Title: Proteome of human NCI-H838 and NCI-H1975 lung carcinoma cells with and without TGF-beta stimulation [1-129 of 776]

Two human non-small cell lung carcinoma cell lines, NCI-H838 and NCI-H1975, were either left unstimulated or treated with recombinant human TGF-beta for 24 hours. Whole-cell lysates were then measured by label-free mass spectrometry. TGF-beta is a cytokine that signals through SMAD transcription factors and can push epithelial cancer cells toward a more mesenchymal, matrix-producing state. The dataset was produced as a benchmark for a proteomics analysis software package.

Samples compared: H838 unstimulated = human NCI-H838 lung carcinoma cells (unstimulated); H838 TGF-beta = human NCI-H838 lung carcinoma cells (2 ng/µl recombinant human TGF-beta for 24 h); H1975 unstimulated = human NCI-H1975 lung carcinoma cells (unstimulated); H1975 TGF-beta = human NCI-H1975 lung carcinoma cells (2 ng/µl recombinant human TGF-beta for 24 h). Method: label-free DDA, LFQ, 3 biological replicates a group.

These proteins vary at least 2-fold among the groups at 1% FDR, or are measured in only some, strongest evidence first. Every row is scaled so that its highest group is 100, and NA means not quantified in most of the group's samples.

KRT19 (Keratin, type I cytoskeletal 19): H838 unstimulated = 2, H838 TGF-beta = 2, H1975 unstimulated = 100, H1975 TGF-beta = 93; AHNAK2 (Protein AHNAK2): H838 unstimulated = 2, H838 TGF-beta = 1, H1975 unstimulated = 52, H1975 TGF-beta = 100; YARS2 (Tyrosine--tRNA ligase, mitochondrial): H838 unstimulated = 100, H838 TGF-beta = 89, H1975 unstimulated = 2, H1975 TGF-beta = 1; KRT7 (Keratin, type II cytoskeletal 7): H838 unstimulated = 5, H838 TGF-beta = 4, H1975 unstimulated = 94, H1975 TGF-beta = 100; ASNS (Asparagine synthetase [glutamine-hydrolyzing]): H838 unstimulated = 4, H838 TGF-beta = 3, H1975 unstimulated = 84, H1975 TGF-beta = 100; VASP (Vasodilator-stimulated phosphoprotein): H838 unstimulated = 88, H838 TGF-beta = 100, H1975 unstimulated = 2, H1975 TGF-beta = 4; AMPD2 (AMP deaminase 2): H838 unstimulated = 92, H838 TGF-beta = 100, H1975 unstimulated = NA, H1975 TGF-beta = 3; ISG15 (Ubiquitin-like protein ISG15): H838 unstimulated = 6, H838 TGF-beta = 5, H1975 unstimulated = 100, H1975 TGF-beta = 84; MOV10 (Helicase MOV-10): H838 unstimulated = 99, H838 TGF-beta = 100, H1975 unstimulated = 9, H1975 TGF-beta = 5; DDX24 (ATP-dependent RNA helicase DDX24): H838 unstimulated = 6, H838 TGF-beta = 5, H1975 unstimulated = 100, H1975 TGF-beta = 93.
EEA1 (Early endosome antigen 1): H838 unstimulated = 95, H838 TGF-beta = 100, H1975 unstimulated = 3, H1975 TGF-beta = 3; DNM1L (Dynamin-1-like protein): H838 unstimulated = 100, H838 TGF-beta = 100, H1975 unstimulated = 9, H1975 TGF-beta = 10; AKR1C3 (Aldo-keto reductase family 1 member C3): H838 unstimulated = 98, H838 TGF-beta = 100, H1975 unstimulated = 8, H1975 TGF-beta = 6; THBS1 (Thrombospondin-1): H838 unstimulated = NA, H838 TGF-beta = NA, H1975 unstimulated = 3, H1975 TGF-beta = 100; ANXA6 (Annexin A6): H838 unstimulated = 100, H838 TGF-beta = 98, H1975 unstimulated = 10, H1975 TGF-beta = 13; FDFT1 (Squalene synthase): H838 unstimulated = 6, H838 TGF-beta = NA, H1975 unstimulated = 100, H1975 TGF-beta = 86; PRDX2 (Peroxiredoxin-2): H838 unstimulated = 12, H838 TGF-beta = 11, H1975 unstimulated = 100, H1975 TGF-beta = 89; NNMT (Nicotinamide N-methyltransferase): H838 unstimulated = 100, H838 TGF-beta = 97, H1975 unstimulated = 9, H1975 TGF-beta = 7; AGL (Glycogen debranching enzyme): H838 unstimulated = 100, H838 TGF-beta = 95, H1975 unstimulated = 8, H1975 TGF-beta = 5; NFKB2 (Nuclear factor NF-kappa-B p100 subunit): H838 unstimulated = 100, H838 TGF-beta = 80, H1975 unstimulated = 3, H1975 TGF-beta = 10.
ACSS2 (Acetyl-coenzyme A synthetase, cytoplasmic): H838 unstimulated = 5, H838 TGF-beta = NA, H1975 unstimulated = 100, H1975 TGF-beta = 87; LRP1 (Prolow-density lipoprotein receptor-related protein 1): H838 unstimulated = 91, H838 TGF-beta = 100, H1975 unstimulated = NA, H1975 TGF-beta = 4; CNDP2 (Cytosolic non-specific dipeptidase): H838 unstimulated = 12, H838 TGF-beta = 9, H1975 unstimulated = 100, H1975 TGF-beta = 88; INF2 (Inverted formin-2): H838 unstimulated = 10, H838 TGF-beta = 5, H1975 unstimulated = 80, H1975 TGF-beta = 100; SOD2 (Superoxide dismutase [Mn], mitochondrial): H838 unstimulated = 100, H838 TGF-beta = 81, H1975 unstimulated = 12, H1975 TGF-beta = 8; HMGCS1 (Hydroxymethylglutaryl-CoA synthase, cytoplasmic): H838 unstimulated = 3, H838 TGF-beta = 3, H1975 unstimulated = 89, H1975 TGF-beta = 100; ERGIC2 (Endoplasmic reticulum-Golgi intermediate compartment protein 2): H838 unstimulated = 100, H838 TGF-beta = 99, H1975 unstimulated = 4, H1975 TGF-beta = 5; SPATS2L (SPATS2-like protein): H838 unstimulated = 6, H838 TGF-beta = 6, H1975 unstimulated = 100, H1975 TGF-beta = 87; TYMP (Thymidine phosphorylase): H838 unstimulated = 89, H838 TGF-beta = 100, H1975 unstimulated = 6, H1975 TGF-beta = 4; PGD (6-phosphogluconate dehydrogenase, decarboxylating): H838 unstimulated = 100, H838 TGF-beta = 91, H1975 unstimulated = 16, H1975 TGF-beta = 16.
NQO1 (NAD(P)H dehydrogenase [quinone] 1): H838 unstimulated = 95, H838 TGF-beta = 100, H1975 unstimulated = 13, H1975 TGF-beta = 11; LAMB2 (Laminin subunit beta-2): H838 unstimulated = 100, H838 TGF-beta = 71, H1975 unstimulated = 7, H1975 TGF-beta = NA; ACSL1 (Long-chain-fatty-acid--CoA ligase 1): H838 unstimulated = 11, H838 TGF-beta = 6, H1975 unstimulated = 100, H1975 TGF-beta = 74; CTNNB1 (Catenin beta-1): H838 unstimulated = 4, H838 TGF-beta = 6, H1975 unstimulated = 100, H1975 TGF-beta = 68; CKB (Creatine kinase B-type): H838 unstimulated = 100, H838 TGF-beta = 95, H1975 unstimulated = 15, H1975 TGF-beta = 11; SLFN5 (Schlafen family member 5): H838 unstimulated = 7, H838 TGF-beta = 8, H1975 unstimulated = 73, H1975 TGF-beta = 100; TGFBI (Transforming growth factor-beta-induced protein ig-h3): H838 unstimulated = 20, H838 TGF-beta = 24, H1975 unstimulated = 13, H1975 TGF-beta = 100; TTLL12 (Tubulin--tyrosine ligase-like protein 12): H838 unstimulated = 14, H838 TGF-beta = 17, H1975 unstimulated = 97, H1975 TGF-beta = 100; SUN2 (SUN domain-containing protein 2): H838 unstimulated = 8, H838 TGF-beta = 7, H1975 unstimulated = 43, H1975 TGF-beta = 100; DIP2B (Disco-interacting protein 2 homolog B): H838 unstimulated = 5, H838 TGF-beta = 7, H1975 unstimulated = 92, H1975 TGF-beta = 100.
PHLDB2 (Pleckstrin homology-like domain family B member 2): H838 unstimulated = 100, H838 TGF-beta = 88, H1975 unstimulated = 6, H1975 TGF-beta = 14; PGM2L1 (Glucose 1,6-bisphosphate synthase): H838 unstimulated = 6, H838 TGF-beta = 16, H1975 unstimulated = 67, H1975 TGF-beta = 100; H1-0 (Histone H1.0): H838 unstimulated = 15, H838 TGF-beta = 17, H1975 unstimulated = 100, H1975 TGF-beta = 96; RECQL (ATP-dependent DNA helicase Q1): H838 unstimulated = 96, H838 TGF-beta = 100, H1975 unstimulated = 18, H1975 TGF-beta = 21; HSPA2 (Heat shock-related 70 kDa protein 2): H838 unstimulated = 100, H838 TGF-beta = 89, H1975 unstimulated = 21, H1975 TGF-beta = 16; PTGFRN (Prostaglandin F2 receptor negative regulator): H838 unstimulated = 100, H838 TGF-beta = 94, H1975 unstimulated = NA, H1975 TGF-beta = 8; KYNU (Kynureninase): H838 unstimulated = 100, H838 TGF-beta = 79, H1975 unstimulated = 8, H1975 TGF-beta = NA; FKBP10 (Peptidyl-prolyl cis-trans isomerase FKBP10): H838 unstimulated = 100, H838 TGF-beta = 100, H1975 unstimulated = 15, H1975 TGF-beta = 14; ALCAM (CD166 antigen): H838 unstimulated = 13, H838 TGF-beta = 12, H1975 unstimulated = 100, H1975 TGF-beta = 59; RNF213 (E3 ubiquitin-protein ligase RNF213): H838 unstimulated = 12, H838 TGF-beta = 12, H1975 unstimulated = 84, H1975 TGF-beta = 100.
LDHB (L-lactate dehydrogenase B chain): H838 unstimulated = 100, H838 TGF-beta = 100, H1975 unstimulated = 20, H1975 TGF-beta = 20; BAIAP2L1 (BAR/IMD domain-containing adapter protein 2-like 1): H838 unstimulated = 14, H838 TGF-beta = 11, H1975 unstimulated = 85, H1975 TGF-beta = 100; LGALS3BP (Galectin-3-binding protein): H838 unstimulated = 8, H838 TGF-beta = 9, H1975 unstimulated = 100, H1975 TGF-beta = 62; PDCD4 (Programmed cell death protein 4): H838 unstimulated = 91, H838 TGF-beta = 100, H1975 unstimulated = 14, H1975 TGF-beta = 14; KRT8 (Keratin, type II cytoskeletal 8): H838 unstimulated = 22, H838 TGF-beta = 23, H1975 unstimulated = 100, H1975 TGF-beta = 91; DHX38 (Pre-mRNA-splicing factor ATP-dependent RNA helicase PRP16): H838 unstimulated = 5, H838 TGF-beta = NA, H1975 unstimulated = 97, H1975 TGF-beta = 100; UPP1 (Uridine phosphorylase 1): H838 unstimulated = 9, H838 TGF-beta = 6, H1975 unstimulated = 100, H1975 TGF-beta = 92; PIR (Pirin): H838 unstimulated = 100, H838 TGF-beta = 81, H1975 unstimulated = 8, H1975 TGF-beta = NA; NAGK (N-acetyl-D-glucosamine kinase): H838 unstimulated = 14, H838 TGF-beta = 12, H1975 unstimulated = 77, H1975 TGF-beta = 100; NUDCD1 (NudC domain-containing protein 1): H838 unstimulated = 100, H838 TGF-beta = 89, H1975 unstimulated = 7, H1975 TGF-beta = 10.
UTRN (Utrophin): H838 unstimulated = 100, H838 TGF-beta = 77, H1975 unstimulated = 18, H1975 TGF-beta = 11; ACSL4 (Long-chain-fatty-acid--CoA ligase 4): H838 unstimulated = 19, H838 TGF-beta = 22, H1975 unstimulated = 72, H1975 TGF-beta = 100; ITGA2 (Integrin alpha-2): H838 unstimulated = 10, H838 TGF-beta = 9, H1975 unstimulated = 42, H1975 TGF-beta = 100; SH3BGRL3 (SH3 domain-binding glutamic acid-rich-like protein 3): H838 unstimulated = 97, H838 TGF-beta = 100, H1975 unstimulated = 20, H1975 TGF-beta = 13; STMN1 (Stathmin): H838 unstimulated = 100, H838 TGF-beta = 95, H1975 unstimulated = 21, H1975 TGF-beta = 14; NAMPT (Nicotinamide phosphoribosyltransferase): H838 unstimulated = 22, H838 TGF-beta = 22, H1975 unstimulated = 100, H1975 TGF-beta = 68; PRDX6 (Peroxiredoxin-6): H838 unstimulated = 100, H838 TGF-beta = 91, H1975 unstimulated = 19, H1975 TGF-beta = 15; AARS1 (Alanine--tRNA ligase, cytoplasmic): H838 unstimulated = 23, H838 TGF-beta = 22, H1975 unstimulated = 89, H1975 TGF-beta = 100; PDPR (Pyruvate dehydrogenase phosphatase regulatory subunit, mitochondrial): H838 unstimulated = 76, H838 TGF-beta = 100, H1975 unstimulated = 12, H1975 TGF-beta = 9; PTGR1 (Prostaglandin reductase 1): H838 unstimulated = 99, H838 TGF-beta = 100, H1975 unstimulated = 24, H1975 TGF-beta = 22.
GBP2 (Guanylate-binding protein 2): H838 unstimulated = 100, H838 TGF-beta = 90, H1975 unstimulated = 15, H1975 TGF-beta = 10; ISYNA1 (Inositol-3-phosphate synthase 1): H838 unstimulated = 100, H838 TGF-beta = 91, H1975 unstimulated = 20, H1975 TGF-beta = 20; PIK3C3 (Phosphatidylinositol 3-kinase catalytic subunit type 3): H838 unstimulated = 84, H838 TGF-beta = 100, H1975 unstimulated = 15, H1975 TGF-beta = 11; OAT (Ornithine aminotransferase, mitochondrial): H838 unstimulated = 23, H838 TGF-beta = 22, H1975 unstimulated = 100, H1975 TGF-beta = 96; INPPL1 (Phosphatidylinositol 3,4,5-trisphosphate 5-phosphatase 2): H838 unstimulated = 100, H838 TGF-beta = 89, H1975 unstimulated = 8, H1975 TGF-beta = 12; BLVRA (Biliverdin reductase A): H838 unstimulated = 18, H838 TGF-beta = 15, H1975 unstimulated = 100, H1975 TGF-beta = 74; KRT18 (Keratin, type I cytoskeletal 18): H838 unstimulated = 22, H838 TGF-beta = 22, H1975 unstimulated = 100, H1975 TGF-beta = 94; CRTAP (Cartilage-associated protein): H838 unstimulated = 100, H838 TGF-beta = 86, H1975 unstimulated = 11, H1975 TGF-beta = NA; PEG10 (Retrotransposon-derived protein PEG10): H838 unstimulated = 8, H838 TGF-beta = NA, H1975 unstimulated = 100, H1975 TGF-beta = 8; PKN2 (Serine/threonine-protein kinase N2): H838 unstimulated = 100, H838 TGF-beta = 91, H1975 unstimulated = 5, H1975 TGF-beta = 8.
PIK3R4 (Phosphoinositide 3-kinase regulatory subunit 4): H838 unstimulated = 100, H838 TGF-beta = 86, H1975 unstimulated = 12, H1975 TGF-beta = 9; TUBA4A (Tubulin alpha-4A chain): H838 unstimulated = 88, H838 TGF-beta = 100, H1975 unstimulated = 19, H1975 TGF-beta = 49; ALDH2 (Aldehyde dehydrogenase, mitochondrial): H838 unstimulated = 100, H838 TGF-beta = 90, H1975 unstimulated = 21, H1975 TGF-beta = 24; CRYZ (Quinone oxidoreductase): H838 unstimulated = 94, H838 TGF-beta = 100, H1975 unstimulated = 11, H1975 TGF-beta = NA; SH3GLB1 (Endophilin-B1): H838 unstimulated = 100, H838 TGF-beta = 91, H1975 unstimulated = 14, H1975 TGF-beta = 9; IVD (Isovaleryl-CoA dehydrogenase, mitochondrial): H838 unstimulated = 17, H838 TGF-beta = 15, H1975 unstimulated = 100, H1975 TGF-beta = 99; SLC25A24 (Mitochondrial adenyl nucleotide antiporter SLC25A24): H838 unstimulated = 98, H838 TGF-beta = 100, H1975 unstimulated = 24, H1975 TGF-beta = 25; BAZ1B (Tyrosine-protein kinase BAZ1B): H838 unstimulated = 11, H838 TGF-beta = 9, H1975 unstimulated = 100, H1975 TGF-beta = 94; DDAH1 (N(G),N(G)-dimethylarginine dimethylaminohydrolase 1): H838 unstimulated = 100, H838 TGF-beta = 89, H1975 unstimulated = 17, H1975 TGF-beta = 13; CAB39 (Calcium-binding protein 39): H838 unstimulated = 12, H838 TGF-beta = 19, H1975 unstimulated = 100, H1975 TGF-beta = 69.
SEC22B (Vesicle-trafficking protein SEC22b): H838 unstimulated = 100, H838 TGF-beta = 98, H1975 unstimulated = 21, H1975 TGF-beta = 16; STIP1 (Stress-induced-phosphoprotein 1): H838 unstimulated = 100, H838 TGF-beta = 97, H1975 unstimulated = 29, H1975 TGF-beta = 23; PLS1 (Plastin-1): H838 unstimulated = 16, H838 TGF-beta = 10, H1975 unstimulated = 100, H1975 TGF-beta = 59; DBT (Lipoamide acyltransferase component of branched-chain alpha-keto acid dehydrogenase complex, mitochondrial): H838 unstimulated = 100, H838 TGF-beta = 83, H1975 unstimulated = 17, H1975 TGF-beta = 10; LPCAT1 (Lysophosphatidylcholine acyltransferase 1): H838 unstimulated = 4, H838 TGF-beta = NA, H1975 unstimulated = 100, H1975 TGF-beta = 84; DHCR24 (Delta(24)-sterol reductase): H838 unstimulated = 17, H838 TGF-beta = 15, H1975 unstimulated = 100, H1975 TGF-beta = 85; THOP1 (Thimet oligopeptidase): H838 unstimulated = 13, H838 TGF-beta = 13, H1975 unstimulated = 100, H1975 TGF-beta = 84; IFI16 (Gamma-interferon-inducible protein 16): H838 unstimulated = 17, H838 TGF-beta = 18, H1975 unstimulated = 100, H1975 TGF-beta = 90; IMPDH1 (Inosine-5'-monophosphate dehydrogenase 1): H838 unstimulated = 9, H838 TGF-beta = 8, H1975 unstimulated = 83, H1975 TGF-beta = 100; SUPT5H (Transcription elongation factor SPT5): H838 unstimulated = 100, H838 TGF-beta = 100, H1975 unstimulated = 16, H1975 TGF-beta = 18.
APOL2 (Apolipoprotein L2): H838 unstimulated = 14, H838 TGF-beta = 15, H1975 unstimulated = 72, H1975 TGF-beta = 100; BLMH (Bleomycin hydrolase): H838 unstimulated = 100, H838 TGF-beta = 98, H1975 unstimulated = 25, H1975 TGF-beta = 28; PYGB (Glycogen phosphorylase, brain form): H838 unstimulated = 25, H838 TGF-beta = 25, H1975 unstimulated = 91, H1975 TGF-beta = 100; MYO1E (Unconventional myosin-Ie): H838 unstimulated = 11, H838 TGF-beta = 12, H1975 unstimulated = 60, H1975 TGF-beta = 100; RAP2B (Ras-related protein Rap-2b): H838 unstimulated = 18, H838 TGF-beta = 17, H1975 unstimulated = 64, H1975 TGF-beta = 100; GCLM (Glutamate--cysteine ligase regulatory subunit): H838 unstimulated = 100, H838 TGF-beta = 97, H1975 unstimulated = 23, H1975 TGF-beta = 23; SMARCC1 (SWI/SNF complex subunit SMARCC1): H838 unstimulated = 92, H838 TGF-beta = 100, H1975 unstimulated = 10, H1975 TGF-beta = 11; NDRG1 (Protein NDRG1): H838 unstimulated = 99, H838 TGF-beta = 100, H1975 unstimulated = 26, H1975 TGF-beta = 21; SULT1A4/SULT1A3 (Sulfotransferase 1A4): H838 unstimulated = 100, H838 TGF-beta = 79, H1975 unstimulated = 29, H1975 TGF-beta = 16; TOP2A (DNA topoisomerase 2-alpha): H838 unstimulated = 14, H838 TGF-beta = 7, H1975 unstimulated = 100, H1975 TGF-beta = 7.
PTMS (Parathymosin): H838 unstimulated = 100, H838 TGF-beta = 92, H1975 unstimulated = 18, H1975 TGF-beta = 16; HNRNPUL1 (Heterogeneous nuclear ribonucleoprotein U-like protein 1): H838 unstimulated = 94, H838 TGF-beta = 100, H1975 unstimulated = 23, H1975 TGF-beta = 25; GOT1 (Aspartate aminotransferase, cytoplasmic): H838 unstimulated = 26, H838 TGF-beta = 25, H1975 unstimulated = 100, H1975 TGF-beta = 73; IDH2 (Isocitrate dehydrogenase [NADP], mitochondrial): H838 unstimulated = 100, H838 TGF-beta = 90, H1975 unstimulated = 28, H1975 TGF-beta = 26; NSDHL (Sterol-4-alpha-carboxylate 3-dehydrogenase, decarboxylating): H838 unstimulated = 21, H838 TGF-beta = 18, H1975 unstimulated = 99, H1975 TGF-beta = 100; TST (Thiosulfate sulfurtransferase): H838 unstimulated = 15, H838 TGF-beta = 17, H1975 unstimulated = 100, H1975 TGF-beta = 82; POR (NADPH--cytochrome P450 reductase): H838 unstimulated = 27, H838 TGF-beta = 27, H1975 unstimulated = 100, H1975 TGF-beta = 89; HMOX1 (Heme oxygenase 1): H838 unstimulated = NA, H838 TGF-beta = NA, H1975 unstimulated = 3, H1975 TGF-beta = 100; ERGIC3 (Endoplasmic reticulum-Golgi intermediate compartment protein 3): H838 unstimulated = 100, H838 TGF-beta = 93, H1975 unstimulated = 19, H1975 TGF-beta = 24; TNC (Tenascin): H838 unstimulated = 27, H838 TGF-beta = 27, H1975 unstimulated = 67, H1975 TGF-beta = 100.
FLNC (Filamin-C): H838 unstimulated = 86, H838 TGF-beta = 100, H1975 unstimulated = 7, H1975 TGF-beta = 14; DPP9 (Dipeptidyl peptidase 9): H838 unstimulated = 7, H838 TGF-beta = 8, H1975 unstimulated = 74, H1975 TGF-beta = 100; CYP1B1 (Cytochrome P450 1B1): H838 unstimulated = 100, H838 TGF-beta = 87, H1975 unstimulated = 35, H1975 TGF-beta = 24; G6PD (Glucose-6-phosphate 1-dehydrogenase): H838 unstimulated = 32, H838 TGF-beta = 30, H1975 unstimulated = 100, H1975 TGF-beta = 100; NRAS/HRAS (GTPase NRas): H838 unstimulated = 96, H838 TGF-beta = 100, H1975 unstimulated = 22, H1975 TGF-beta = 28; CAPZA1 (F-actin-capping protein subunit alpha-1): H838 unstimulated = 100, H838 TGF-beta = 100, H1975 unstimulated = 29, H1975 TGF-beta = 28; RTCA (RNA 3'-terminal phosphate cyclase): H838 unstimulated = 100, H838 TGF-beta = 93, H1975 unstimulated = 24, H1975 TGF-beta = 29; RPS6KA3 (Ribosomal protein S6 kinase alpha-3): H838 unstimulated = 19, H838 TGF-beta = 20, H1975 unstimulated = 100, H1975 TGF-beta = 94; GYS1 (Glycogen [starch] synthase, muscle): H838 unstimulated = 100, H838 TGF-beta = 98, H1975 unstimulated = 10, H1975 TGF-beta = 14.

Most of the strongest differences separate the two cell lines rather than the treatment. NCI-H1975 carries much more of the epithelial keratins KRT19 and KRT7. NCI-H838 is richer in NNMT and in the NRF2-responsive enzymes AKR1C3, NQO1 and PGD; the clearest treatment effect is thrombospondin-1 (THBS1), a classic TGF-beta target, which is not detected in NCI-H838 cells with or without TGF-beta and rises sharply with TGF-beta in NCI-H1975.